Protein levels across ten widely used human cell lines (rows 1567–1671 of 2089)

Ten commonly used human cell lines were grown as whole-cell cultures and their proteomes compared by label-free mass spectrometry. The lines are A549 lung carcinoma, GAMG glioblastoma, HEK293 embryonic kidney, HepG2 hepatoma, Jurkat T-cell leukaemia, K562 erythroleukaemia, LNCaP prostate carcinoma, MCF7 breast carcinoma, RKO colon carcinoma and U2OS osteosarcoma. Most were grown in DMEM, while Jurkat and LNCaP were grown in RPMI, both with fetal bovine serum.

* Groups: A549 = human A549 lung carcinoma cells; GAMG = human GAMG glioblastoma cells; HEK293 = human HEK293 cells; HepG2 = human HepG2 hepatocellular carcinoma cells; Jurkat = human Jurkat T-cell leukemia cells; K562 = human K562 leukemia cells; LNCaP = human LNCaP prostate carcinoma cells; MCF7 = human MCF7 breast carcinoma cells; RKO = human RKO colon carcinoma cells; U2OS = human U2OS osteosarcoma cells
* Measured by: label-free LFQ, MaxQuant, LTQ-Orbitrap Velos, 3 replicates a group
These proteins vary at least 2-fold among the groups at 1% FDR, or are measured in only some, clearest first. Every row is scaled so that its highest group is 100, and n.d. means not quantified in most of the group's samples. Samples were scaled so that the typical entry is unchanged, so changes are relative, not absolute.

Symbol,A549,GAMG,HEK293,HepG2,Jurkat,K562,LNCaP,MCF7,RKO,U2OS
COX15,54,32,56,53,37,100,5,39,17,17
TIPRL,72,49,82,16,100,63,27,14,27,36
RTCA,17,80,27,56,24,17,65,7,100,8
LYAR,13,13,55,64,65,100,43,18,37,12
DAGLB,37,90,23,19,11,8,26,59,29,100
TMCO1,55,36,5,65,18,n.d.,27,45,100,33
AFG2B,30,12,66,5,63,100,36,27,44,37
FYCO1,18,95,33,13,9,20,100,35,48,57
PSMG2,16,55,26,7,24,100,8,14,13,6
DSCC1,11,6,23,14,97,17,26,100,17,26
HEBP1,63,44,32,82,8,11,100,48,41,71
TSC22D4,8,43,63,5,5,100,11,41,32,10
DNPEP,7,57,16,100,35,27,16,67,66,44
KIF13A,62,100,9,14,n.d.,55,9,10,44,14
DENND3,10,73,10,n.d.,100,n.d.,n.d.,5,n.d.,n.d.
RNF214,14,53,100,6,49,91,15,11,8,21
CNNM4,45,7,26,65,13,18,100,48,26,25
NCDN,33,73,99,26,6,42,59,100,72,69
SUCLA2,69,44,16,100,64,13,87,22,20,17
MRPS16,15,12,5,12,22,15,100,33,13,27
P4HA1,44,66,22,45,51,40,100,31,9,68
STAT6,17,9,8,74,91,20,25,39,100,34
RPS6KA3,24,18,16,100,11,12,16,18,9,13
KDM4A,6,36,100,27,41,20,44,19,26,96
RANBP6,21,63,21,24,6,10,56,39,100,78
MRPL33,68,14,22,21,11,n.d.,100,43,n.d.,36
SNTB2,49,65,17,34,11,12,100,33,8,19
DYRK1A,14,14,37,16,100,31,17,28,8,18
PIN4,26,32,100,15,22,18,39,42,6,21
NXN,90,88,100,91,38,10,9,18,14,68
SLC25A19,9,10,75,43,59,53,100,72,83,71
PGPEP1,n.d.,22,n.d.,100,30,27,10,10,38,8
SSH3,9,90,8,27,n.d.,n.d.,18,100,18,35
CAPN7,14,23,22,100,7,69,16,30,48,15
ATP11B,5,40,14,6,100,20,33,13,32,30
HOOK2,n.d.,14,15,8,9,11,95,100,n.d.,38
FITM2,n.d.,36,6,100,n.d.,n.d.,36,57,26,63
CEP131,21,31,18,8,41,17,23,59,39,100
HP1BP3,66,75,38,33,100,18,11,19,28,15
DOCK1,59,100,58,34,9,7,56,31,25,30
HGH1,33,10,14,13,41,39,8,21,100,24
CLMN,100,20,12,81,8,n.d.,8,17,7,10
AMPD3,n.d.,6,n.d.,6,100,22,n.d.,5,14,n.d.
DECR1,32,80,6,56,50,20,47,38,100,15
IDH3G,23,42,48,24,7,60,100,50,41,25
EML2,42,23,22,27,72,12,38,100,8,16
PARP1,36,15,100,31,64,58,73,26,33,43
MFF,100,46,8,21,11,37,48,98,6,46
PI4KA,30,62,31,21,19,100,29,25,8,23
HEXB,24,63,18,90,47,27,100,46,37,12
NGLY1,11,22,17,26,54,100,31,7,27,24
CHEK2,16,18,100,40,90,74,51,69,60,16
WARS2,7,19,20,53,9,8,100,46,33,7
TDP1,9,7,11,8,100,9,32,21,57,17
CEP55,100,49,25,6,24,n.d.,6,23,98,92
POLR1C,53,10,33,46,13,100,30,21,15,29
KLC3,n.d.,6,71,n.d.,8,n.d.,19,19,100,16
TXNDC9,36,54,51,60,12,56,10,30,10,100
BCL2L13,19,34,18,9,25,71,100,23,52,16
IFIT5,41,91,66,6,38,16,13,40,40,100
IMPA1,17,32,25,27,100,31,49,5,100,41
WDR1,40,67,19,45,100,22,17,15,48,25
SLC3A2,100,27,6,39,20,8,13,60,31,13
APEX1,70,23,20,100,12,9,40,6,16,8
MTCH2,46,43,12,100,22,28,61,31,25,7
MAP4,38,100,31,27,8,42,35,25,39,67
GLS,44,37,12,100,9,11,18,21,30,62
TMX2,89,100,8,74,52,25,76,31,8,53
PTPN14,11,86,26,6,n.d.,7,7,n.d.,10,100
RIC8A,100,49,24,32,31,20,8,21,71,25
SHTN1,67,44,100,47,10,38,51,47,12,13
MMTAG2,16,7,100,10,20,45,15,39,17,43
SMC2,55,31,72,8,76,61,11,51,22,100
GNG5,6,69,16,100,43,55,25,96,26,6
SLC25A22,13,32,25,25,18,12,100,30,50,9
TRUB1,32,11,29,45,12,11,100,33,62,27
GALNS,14,33,9,71,17,13,46,24,64,100
PTDSS1,33,22,27,20,39,30,18,17,100,11
DIP2B,16,24,46,13,11,100,15,34,6,8
AKT1,21,27,24,11,43,6,49,100,8,23
YIF1A,58,66,15,97,7,6,11,24,46,100
NVL,58,9,79,13,36,38,100,57,6,18
SLC43A1,15,n.d.,19,71,n.d.,n.d.,100,6,n.d.,16
MASTL,43,10,77,7,52,58,10,37,53,100
BCCIP,14,9,14,36,12,60,46,38,100,63
GPC1,n.d.,27,n.d.,n.d.,n.d.,n.d.,21,6,11,100
TBCEL,6,85,100,34,12,n.d.,77,13,93,32
NSA2,100,40,26,32,7,70,58,40,52,13
ZNF148,41,65,100,10,37,27,37,53,68,50
AGL,38,65,79,70,73,71,34,16,100,25
MTERF3,64,13,49,31,10,100,67,84,12,23
CTSA,69,100,7,72,8,6,8,39,14,11
WDSUB1,6,49,72,7,28,76,17,17,100,44
AGO2,9,11,13,30,31,60,21,43,100,26
DAAM1,13,35,14,100,53,11,28,70,8,22
TOMM34,15,22,43,79,22,29,25,63,100,70
NIBAN2,38,100,9,25,9,21,19,34,23,19
SH3PXD2B,100,12,31,10,17,n.d.,11,6,21,62
NUP43,14,9,31,20,21,100,34,24,23,42
SNX4,36,100,57,48,12,9,31,45,40,58
OVCA2,91,72,19,42,13,7,100,25,26,28
SORBS3,100,64,33,7,79,6,35,10,90,95
CNDP2,31,29,12,33,42,31,100,20,50,46
THG1L,37,58,55,33,7,100,15,34,55,70
USP42,n.d.,9,22,6,n.d.,n.d.,7,18,n.d.,100